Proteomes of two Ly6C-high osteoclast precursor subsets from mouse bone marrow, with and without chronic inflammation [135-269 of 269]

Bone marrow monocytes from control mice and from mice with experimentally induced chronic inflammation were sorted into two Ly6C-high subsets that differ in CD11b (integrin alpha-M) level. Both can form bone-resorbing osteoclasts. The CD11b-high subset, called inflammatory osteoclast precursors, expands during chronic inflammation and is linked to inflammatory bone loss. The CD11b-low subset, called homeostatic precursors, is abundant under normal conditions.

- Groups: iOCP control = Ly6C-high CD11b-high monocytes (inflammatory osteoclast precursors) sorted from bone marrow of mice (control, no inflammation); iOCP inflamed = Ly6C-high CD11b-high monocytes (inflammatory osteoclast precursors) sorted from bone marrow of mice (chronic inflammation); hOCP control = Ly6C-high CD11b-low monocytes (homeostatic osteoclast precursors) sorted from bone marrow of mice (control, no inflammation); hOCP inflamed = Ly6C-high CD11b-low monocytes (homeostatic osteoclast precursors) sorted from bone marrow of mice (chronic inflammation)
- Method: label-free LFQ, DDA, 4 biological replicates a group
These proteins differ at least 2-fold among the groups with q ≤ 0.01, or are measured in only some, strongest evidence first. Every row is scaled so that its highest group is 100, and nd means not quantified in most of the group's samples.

Fgd3 (FYVE, RhoGEF and PH domain-containing protein 3) [O88842]: iOCP control = 100, iOCP inflamed = 64, hOCP control = 51, hOCP inflamed = 36; Ubap2 (Ubiquitin-associated protein 2) [Q91VX2]: iOCP control = 49, iOCP inflamed = 81, hOCP control = 76, hOCP inflamed = 100; Atp1a3 (Sodium/potassium-transporting ATPase subunit alpha-3) [Q6PIC6]: iOCP control = 100, iOCP inflamed = 59, hOCP control = 60, hOCP inflamed = 48; Sqor (Sulfide:quinone oxidoreductase, mitochondrial) [Q9R112]: iOCP control = 100, iOCP inflamed = 76, hOCP control = 65, hOCP inflamed = 45; Mrpl48 (Large ribosomal subunit protein mL48) [Q8JZS9]: iOCP control = 42, iOCP inflamed = 67, hOCP control = 64, hOCP inflamed = 100; Ftsj3 (pre-rRNA 2'-O-ribose RNA methyltransferase FTSJ3) [Q9DBE9]: iOCP control = 37, iOCP inflamed = 66, hOCP control = 61, hOCP inflamed = 100; Fundc1 (FUN14 domain-containing protein 1) [Q9DB70]: iOCP control = 32, iOCP inflamed = 100, hOCP control = 67, hOCP inflamed = 65; Wdr12 (Ribosome biogenesis protein WDR12) [Q9JJA4]: iOCP control = 49, iOCP inflamed = 75, hOCP control = 74, hOCP inflamed = 100; Heatr3 (HEAT repeat-containing protein 3) [Q8BQM4]: iOCP control = 39, iOCP inflamed = 70, hOCP control = 66, hOCP inflamed = 100; Hip1 (Huntingtin-interacting protein 1) [Q8VD75]: iOCP control = 100, iOCP inflamed = 61, hOCP control = 65, hOCP inflamed = 43; Osbpl1a (Oxysterol-binding protein-related protein 1) [Q91XL9]: iOCP control = 41, iOCP inflamed = 96, hOCP control = 82, hOCP inflamed = 100; Ighg2c (Ig gamma-2A chain C region secreted form) [P01864]: iOCP control = 100, iOCP inflamed = 88, hOCP control = 62, hOCP inflamed = 39; Gnpda1 (Glucosamine-6-phosphate deaminase 1) [O88958]: iOCP control = 100, iOCP inflamed = 84, hOCP control = 55, hOCP inflamed = 45; Fanci (Fanconi anemia group I protein homolog) [Q8K368]: iOCP control = 35, iOCP inflamed = 100, hOCP control = 96, hOCP inflamed = 68; Cdan1 (Codanin-1) [Q8CC12]: iOCP control = 32, iOCP inflamed = 100, hOCP control = 92, hOCP inflamed = 74; Kif11 (Kinesin-like protein KIF11) [Q6P9P6]: iOCP control = 47, iOCP inflamed = 92, hOCP control = 97, hOCP inflamed = 100.
Evi2b (Protein EVI2B) [Q8VD58]: iOCP control = 100, iOCP inflamed = 60, hOCP control = 53, hOCP inflamed = 42; Dhx58 (ATP-dependent RNA helicase DHX58) [Q99J87]: iOCP control = 100, iOCP inflamed = 33, hOCP control = 45, hOCP inflamed = 33; Yars2 (Tyrosine--tRNA ligase, mitochondrial) [Q8BYL4]: iOCP control = 35, iOCP inflamed = 73, hOCP control = 69, hOCP inflamed = 100; Vcl (Vinculin) [Q64727]: iOCP control = 100, iOCP inflamed = 87, hOCP control = 81, hOCP inflamed = 49; Rnf213 (E3 ubiquitin-protein ligase RNF213) [E9Q555]: iOCP control = 100, iOCP inflamed = 71, hOCP control = 69, hOCP inflamed = 50; Chaf1a (Chromatin assembly factor 1 subunit A) [Q9QWF0]: iOCP control = 46, iOCP inflamed = 85, hOCP control = 97, hOCP inflamed = 100; Utp14a (U3 small nucleolar RNA-associated protein 14 homolog A) [Q640M1]: iOCP control = 46, iOCP inflamed = 67, hOCP control = 75, hOCP inflamed = 100; Fcho2 (F-BAR domain only protein 2) [Q3UQN2]: iOCP control = 100, iOCP inflamed = 72, hOCP control = 56, hOCP inflamed = 43; Pwp2 (Periodic tryptophan protein 2 homolog) [Q8BU03]: iOCP control = 45, iOCP inflamed = 60, hOCP control = 80, hOCP inflamed = 100; Bysl (Bystin) [O54825]: iOCP control = 32, iOCP inflamed = 65, hOCP control = 66, hOCP inflamed = 100; Map3k4 (Mitogen-activated protein kinase kinase kinase 4) [O08648]: iOCP control = 29, iOCP inflamed = 100, hOCP control = 78, hOCP inflamed = 60; Actb (Actin, cytoplasmic 1) [P60710]: iOCP control = 100, iOCP inflamed = 47, hOCP control = 44, hOCP inflamed = 40; Hsd11b1 (11-beta-hydroxysteroid dehydrogenase 1) [P50172]: iOCP control = 45, iOCP inflamed = 100, hOCP control = nd, hOCP inflamed = 38; Rap1a (Ras-related protein Rap-1A) [P62835]: iOCP control = 100, iOCP inflamed = 71, hOCP control = 70, hOCP inflamed = 47; Unc119 (Protein unc-119 homolog A) [Q9Z2R6]: iOCP control = 100, iOCP inflamed = 97, hOCP control = 68, hOCP inflamed = 39; Bin3 (Bridging integrator 3) [Q9JI08]: iOCP control = 99, iOCP inflamed = 100, hOCP control = 73, hOCP inflamed = 37.
Ddx56 (Probable ATP-dependent RNA helicase DDX56) [Q9D0R4]: iOCP control = 47, iOCP inflamed = 62, hOCP control = 64, hOCP inflamed = 100; Pid1 (PTB-containing, cubilin and LRP1-interacting protein) [Q3UBG2]: iOCP control = 100, iOCP inflamed = 78, hOCP control = 58, hOCP inflamed = 39; Tlr9 (Toll-like receptor 9) [Q9EQU3]: iOCP control = 100, iOCP inflamed = 45, hOCP control = 55, hOCP inflamed = 36; Bop1 (Ribosome biogenesis protein BOP1) [P97452]: iOCP control = 42, iOCP inflamed = 71, hOCP control = 73, hOCP inflamed = 100; Tmx2 (Thioredoxin-related transmembrane protein 2) [Q9D710]: iOCP control = 41, iOCP inflamed = 100, hOCP control = 83, hOCP inflamed = 78; Mkln1 (Muskelin) [O89050]: iOCP control = 36, iOCP inflamed = 79, hOCP control = 77, hOCP inflamed = 100; Bms1 (BMS1 homolog, ribosome assembly protein (Yeast)) [Q6PGF5]: iOCP control = 41, iOCP inflamed = 80, hOCP control = 80, hOCP inflamed = 100; Mcemp1 (Mast cell-expressed membrane protein 1) [Q9D8U6]: iOCP control = 100, iOCP inflamed = 94, hOCP control = 42, hOCP inflamed = 47; Morf4l1 (Mortality factor 4-like protein 1) [P60762]: iOCP control = 37, iOCP inflamed = 91, hOCP control = 79, hOCP inflamed = 100; Mocos (Molybdenum cofactor sulfurase) [Q14CH1]: iOCP control = 82, iOCP inflamed = 100, hOCP control = 64, hOCP inflamed = 43; Rgs14 (Regulator of G-protein signaling 14) [P97492]: iOCP control = 100, iOCP inflamed = 79, hOCP control = 66, hOCP inflamed = 49; Adgre1 (Adhesion G protein-coupled receptor E1) [Q61549]: iOCP control = 100, iOCP inflamed = 38, hOCP control = nd, hOCP inflamed = nd; Abca3 (Phospholipid-transporting ATPase ABCA3) [Q8R420]: iOCP control = 37, iOCP inflamed = 100, hOCP control = 56, hOCP inflamed = 28; Emilin2 (EMILIN-2) [Q8K482]: iOCP control = 100, iOCP inflamed = 85, hOCP control = 73, hOCP inflamed = 43; Kif22 (Kinesin-like protein KIF22) [Q3V300]: iOCP control = 38, iOCP inflamed = 84, hOCP control = 97, hOCP inflamed = 100; Dph2 (2-(3-amino-3-carboxypropyl)histidine synthase subunit 2) [Q9CR25]: iOCP control = 31, iOCP inflamed = 100, hOCP control = 68, hOCP inflamed = 64.
Cngb1 (Cyclic nucleotide-gated channel beta-1) [E1AZ71]: iOCP control = 43, iOCP inflamed = 100, hOCP control = 80, hOCP inflamed = 68; Mrpl46 (Large ribosomal subunit protein mL46) [Q9EQI8]: iOCP control = 45, iOCP inflamed = 92, hOCP control = 72, hOCP inflamed = 100; Mrps30 (Large ribosomal subunit protein mL65) [Q9D0G0]: iOCP control = 47, iOCP inflamed = 80, hOCP control = 77, hOCP inflamed = 100; Mrpl19 (Large ribosomal subunit protein bL19m) [Q9D338]: iOCP control = 47, iOCP inflamed = 75, hOCP control = 75, hOCP inflamed = 100; Nop16 (Nucleolar protein 16) [Q9CPT5]: iOCP control = 36, iOCP inflamed = 58, hOCP control = 64, hOCP inflamed = 100; Stam (Signal transducing adapter molecule 1) [P70297]: iOCP control = 100, iOCP inflamed = 36, hOCP control = 52, hOCP inflamed = 50; Msr1 (Macrophage scavenger receptor types I and II) [P30204]: iOCP control = 100, iOCP inflamed = 63, hOCP control = 43, hOCP inflamed = nd; Pbk (Lymphokine-activated killer T-cell-originated protein kinase) [Q9JJ78]: iOCP control = 47, iOCP inflamed = 88, hOCP control = 100, hOCP inflamed = 100; Naa25 (N-alpha-acetyltransferase 25, NatB auxiliary subunit) [Q8BWZ3]: iOCP control = 49, iOCP inflamed = 100, hOCP control = 69, hOCP inflamed = 95; Ndc80 (Kinetochore protein NDC80 homolog) [Q9D0F1]: iOCP control = 43, iOCP inflamed = 91, hOCP control = 91, hOCP inflamed = 100; Stat2 (Signal transducer and activator of transcription 2) [Q9WVL2]: iOCP control = 100, iOCP inflamed = 73, hOCP control = 60, hOCP inflamed = 42; Fnta (Protein farnesyltransferase/geranylgeranyltransferase type-1 subunit alpha) [Q61239]: iOCP control = 35, iOCP inflamed = 100, hOCP control = 84, hOCP inflamed = 73; Cdkn1b (Cyclin-dependent kinase inhibitor 1B) [P46414]: iOCP control = 100, iOCP inflamed = 38, hOCP control = nd, hOCP inflamed = nd; Tipin (TIMELESS-interacting protein) [Q91WA1]: iOCP control = 47, iOCP inflamed = 67, hOCP control = 100, hOCP inflamed = 99; Ddx24 (ATP-dependent RNA helicase DDX24) [Q9ESV0]: iOCP control = 35, iOCP inflamed = 87, hOCP control = 73, hOCP inflamed = 100; Rpl36 (Large ribosomal subunit protein eL36) [P47964]: iOCP control = 43, iOCP inflamed = 100, hOCP control = 93, hOCP inflamed = 93.
Polr2h (DNA-directed RNA polymerases I, II, and III subunit RPABC3) [Q923G2]: iOCP control = 31, iOCP inflamed = 100, hOCP control = 67, hOCP inflamed = 77; Nhsl2 (NHS-like protein 2) [B1AXH1]: iOCP control = 100, iOCP inflamed = 83, hOCP control = 68, hOCP inflamed = 46; Clpx (ATP-dependent clpX-like chaperone, mitochondrial) [Q9JHS4]: iOCP control = 47, iOCP inflamed = 85, hOCP control = 84, hOCP inflamed = 100; Arhgap25 (Rho GTPase-activating protein 25) [Q8BYW1]: iOCP control = 100, iOCP inflamed = 67, hOCP control = 62, hOCP inflamed = 40; Hmox1 (Heme oxygenase 1) [P14901]: iOCP control = 73, iOCP inflamed = 100, hOCP control = 50, hOCP inflamed = 43; Ifi205a (Interferon-activable protein 205-A) [Q8CGE8]: iOCP control = 100, iOCP inflamed = nd, hOCP control = 29, hOCP inflamed = nd; Ak3 (GTP:AMP phosphotransferase AK3, mitochondrial) [Q9WTP7]: iOCP control = 100, iOCP inflamed = 44, hOCP control = 78, hOCP inflamed = 45; Clec7a (C-type lectin domain family 7 member A) [Q6QLQ4]: iOCP control = 100, iOCP inflamed = 66, hOCP control = 52, hOCP inflamed = 50; Ptpmt1 (Phosphatidylglycerophosphatase and protein-tyrosine phosphatase 1) [Q66GT5]: iOCP control = 49, iOCP inflamed = 100, hOCP control = 74, hOCP inflamed = 97; Ipo4 (Importin-4) [Q8VI75]: iOCP control = 48, iOCP inflamed = 100, hOCP control = 93, hOCP inflamed = 94; Pip4k2a (Phosphatidylinositol 5-phosphate 4-kinase type-2 alpha) [O70172]: iOCP control = 100, iOCP inflamed = 75, hOCP control = 66, hOCP inflamed = 50; Nol10 (Nucleolar protein 10) [Q5RJG1]: iOCP control = 47, iOCP inflamed = 68, hOCP control = 72, hOCP inflamed = 100; Mrps31 (Small ribosomal subunit protein mS31) [Q61733]: iOCP control = 36, iOCP inflamed = 100, hOCP control = 57, hOCP inflamed = 64; Dop1b (Protein DOP1B) [Q3UHQ6]: iOCP control = 70, iOCP inflamed = 100, hOCP control = 62, hOCP inflamed = 37; Anln (Anillin) [Q8K298]: iOCP control = 44, iOCP inflamed = 75, hOCP control = 83, hOCP inflamed = 100; Ddx52 (Probable ATP-dependent RNA helicase DDX52) [Q8K301]: iOCP control = 47, iOCP inflamed = 77, hOCP control = 83, hOCP inflamed = 100.
Rexo2 (Oligoribonuclease, mitochondrial) [Q9D8S4]: iOCP control = 50, iOCP inflamed = 81, hOCP control = 100, hOCP inflamed = 88; Camk1 (Calcium/calmodulin-dependent protein kinase type 1) [Q91YS8]: iOCP control = 100, iOCP inflamed = 59, hOCP control = 73, hOCP inflamed = 43; Itga4 (Integrin alpha-4) [Q00651]: iOCP control = 100, iOCP inflamed = 70, hOCP control = 68, hOCP inflamed = 46; Ca2 (Carbonic anhydrase 2) [P00920]: iOCP control = 100, iOCP inflamed = nd, hOCP control = 92, hOCP inflamed = 42; Zbp1 (Z-DNA-binding protein 1) [Q9QY24]: iOCP control = 100, iOCP inflamed = 84, hOCP control = nd, hOCP inflamed = 38; Rrs1 (Ribosome biogenesis regulatory protein homolog) [Q9CYH6]: iOCP control = 37, iOCP inflamed = 57, hOCP control = 50, hOCP inflamed = 100; Cog7 (Conserved oligomeric Golgi complex subunit 7) [Q3UM29]: iOCP control = 42, iOCP inflamed = 100, hOCP control = 86, hOCP inflamed = 80; Blvrb (Flavin reductase (NADPH)) [Q923D2]: iOCP control = 100, iOCP inflamed = 66, hOCP control = 63, hOCP inflamed = 46; E2f2 (Transcription factor E2F2) [P56931]: iOCP control = 34, iOCP inflamed = 83, hOCP control = 70, hOCP inflamed = 100; Wdr3 (WD repeat-containing protein 3) [Q8BHB4]: iOCP control = 40, iOCP inflamed = 59, hOCP control = 72, hOCP inflamed = 100; Dnase1l1 (Deoxyribonuclease-1-like 1) [Q9D7J6]: iOCP control = 58, iOCP inflamed = 100, hOCP control = 67, hOCP inflamed = 43; Dicer1 (Endoribonuclease Dicer) [Q8R418]: iOCP control = 39, iOCP inflamed = 100, hOCP control = 95, hOCP inflamed = 85; Ccdc86 (Coiled-coil domain-containing protein 86) [Q9JJ89]: iOCP control = 49, iOCP inflamed = 82, hOCP control = 77, hOCP inflamed = 100; Ptms (Parathymosin) [Q9D0J8]: iOCP control = 100, iOCP inflamed = 46, hOCP control = 60, hOCP inflamed = 47; Mrps16 (Small ribosomal subunit protein bS16m) [Q9CPX7]: iOCP control = 39, iOCP inflamed = 67, hOCP control = 48, hOCP inflamed = 100; Ifi30 (Gamma-interferon-inducible lysosomal thiol reductase) [Q9ESY9]: iOCP control = 57, iOCP inflamed = 100, hOCP control = 43, hOCP inflamed = 46.
Cdk4 (Cyclin-dependent kinase 4) [P30285]: iOCP control = nd, iOCP inflamed = 48, hOCP control = 88, hOCP inflamed = 100; Cyria (CYFIP-related Rac1 interactor A) [Q8BHZ0]: iOCP control = 100, iOCP inflamed = 63, hOCP control = 42, hOCP inflamed = nd; Ngp (Neutrophilic granule protein) [O08692]: iOCP control = 33, iOCP inflamed = 100, hOCP control = nd, hOCP inflamed = nd; Gemin5 (Gem-associated protein 5) [Q8BX17]: iOCP control = 43, iOCP inflamed = 52, hOCP control = 72, hOCP inflamed = 100; Polr3a (DNA-directed RNA polymerase) [B2RXC6]: iOCP control = 47, iOCP inflamed = 67, hOCP control = 75, hOCP inflamed = 100; Nsd2 (Histone-lysine N-methyltransferase NSD2) [Q8BVE8]: iOCP control = 47, iOCP inflamed = 77, hOCP control = 90, hOCP inflamed = 100; Nt5dc2 (5'-nucleotidase domain containing 2) [A0A2I3BR81]: iOCP control = 46, iOCP inflamed = 92, hOCP control = 85, hOCP inflamed = 100; Naa40 (N-alpha-acetyltransferase 40) [Q8VE10]: iOCP control = 48, iOCP inflamed = 76, hOCP control = 79, hOCP inflamed = 100; Ddx11 (ATP-dependent DNA helicase DDX11) [Q6AXC6]: iOCP control = 44, iOCP inflamed = 75, hOCP control = 85, hOCP inflamed = 100; Tacc3 (Transforming acidic coiled-coil-containing protein 3) [Q9JJ11]: iOCP control = 46, iOCP inflamed = 72, hOCP control = 91, hOCP inflamed = 100; Fadd (FAS-associated death domain protein) [Q61160]: iOCP control = 43, iOCP inflamed = 100, hOCP control = 95, hOCP inflamed = 80; Ckb (Creatine kinase B-type) [Q04447]: iOCP control = 100, iOCP inflamed = 65, hOCP control = 76, hOCP inflamed = 42; Kpna4 (Importin subunit alpha-3) [O35343]: iOCP control = 50, iOCP inflamed = 100, hOCP control = 86, hOCP inflamed = 74; Uap1 (UDP-N-acetylhexosamine pyrophosphorylase) [Q91YN5]: iOCP control = 47, iOCP inflamed = 98, hOCP control = 100, hOCP inflamed = 84; Trpv2 (Transient receptor potential cation channel subfamily V member 2) [Q9WTR1]: iOCP control = 100, iOCP inflamed = 95, hOCP control = 78, hOCP inflamed = 49; Cfap36 (Cilia- and flagella-associated protein 36) [Q8C6E0]: iOCP control = 41, iOCP inflamed = 100, hOCP control = 77, hOCP inflamed = 81.
Vmp1 (Vacuole membrane protein 1) [Q99KU0]: iOCP control = 49, iOCP inflamed = 100, hOCP control = 77, hOCP inflamed = 75; Plcb1 (1-phosphatidylinositol 4,5-bisphosphate phosphodiesterase beta-1) [Q9Z1B3]: iOCP control = 100, iOCP inflamed = 73, hOCP control = 72, hOCP inflamed = 46; Ccr2 (C-C chemokine receptor type 2) [P51683]: iOCP control = 100, iOCP inflamed = 94, hOCP control = 61, hOCP inflamed = 46; Cx3cr1 (CX3C chemokine receptor 1) [Q9Z0D9]: iOCP control = 100, iOCP inflamed = nd, hOCP control = 42, hOCP inflamed = nd; Oas3 (2'-5'-oligoadenylate synthase 3) [Q8VI93]: iOCP control = 100, iOCP inflamed = 44, hOCP control = nd, hOCP inflamed = nd; Cd180 (CD180 antigen) [Q62192]: iOCP control = 76, iOCP inflamed = 100, hOCP control = 62, hOCP inflamed = 47; Haao (3-hydroxyanthranilate 3,4-dioxygenase) [Q78JT3]: iOCP control = 70, iOCP inflamed = 81, hOCP control = 100, hOCP inflamed = 46; Dnajc17 (DnaJ homolog subfamily C member 17) [Q91WT4]: iOCP control = 37, iOCP inflamed = 100, hOCP control = 74, hOCP inflamed = 65; Gemin2 (Gem-associated protein 2) [Q9CQQ4]: iOCP control = 50, iOCP inflamed = 94, hOCP control = 97, hOCP inflamed = 100; Acss1 (Acetyl-coenzyme A synthetase 2-like, mitochondrial) [Q99NB1]: iOCP control = nd, iOCP inflamed = 75, hOCP control = 100, hOCP inflamed = 38; Pno1 (RNA-binding protein PNO1) [Q9CPS7]: iOCP control = 46, iOCP inflamed = 65, hOCP control = 68, hOCP inflamed = 100; Med24 (Mediator of RNA polymerase II transcription subunit 24) [Q99K74]: iOCP control = 48, iOCP inflamed = 100, hOCP control = 92, hOCP inflamed = 90; Nle1 (Notchless protein homolog 1) [Q8VEJ4]: iOCP control = 49, iOCP inflamed = 72, hOCP control = 71, hOCP inflamed = 100; Pask (PAS domain-containing serine/threonine-protein kinase) [Q8CEE6]: iOCP control = 42, iOCP inflamed = 73, hOCP control = 100, hOCP inflamed = 69; Prkag1 (5'-AMP-activated protein kinase subunit gamma-1) [O54950]: iOCP control = 42, iOCP inflamed = 100, hOCP control = 65, hOCP inflamed = 46; Hspa1a/Hspa1b (Heat shock 70 kDa protein 1A) [Q61696]: iOCP control = 69, iOCP inflamed = 89, hOCP control = 44, hOCP inflamed = 100.
Pacs2 (Phosphofurin acidic cluster sorting protein 2) [Q3V3Q7]: iOCP control = 100, iOCP inflamed = 52, hOCP control = 72, hOCP inflamed = 47; Orai1 (Calcium release-activated calcium channel protein 1) [Q8BWG9]: iOCP control = 87, iOCP inflamed = 100, hOCP control = 50, hOCP inflamed = nd; Eif4ebp2 (Eukaryotic translation initiation factor 4E-binding protein 2) [P70445]: iOCP control = 100, iOCP inflamed = 42, hOCP control = 57, hOCP inflamed = 74; Ss18 (Protein SSXT) [Q62280]: iOCP control = 100, iOCP inflamed = 47, hOCP control = nd, hOCP inflamed = 65; Chmp1b1 (Charged multivesicular body protein 1B1) [Q99LU0]: iOCP control = 100, iOCP inflamed = 46, hOCP control = 82, hOCP inflamed = 62; Tmem14c (Transmembrane protein 14C) [Q9CQN6]: iOCP control = 48, iOCP inflamed = 100, hOCP control = 59, hOCP inflamed = 59; Tuba1a/Tuba3a (Tubulin alpha-1A chain) [P68369]: iOCP control = nd, iOCP inflamed = 100, hOCP control = 59, hOCP inflamed = 50.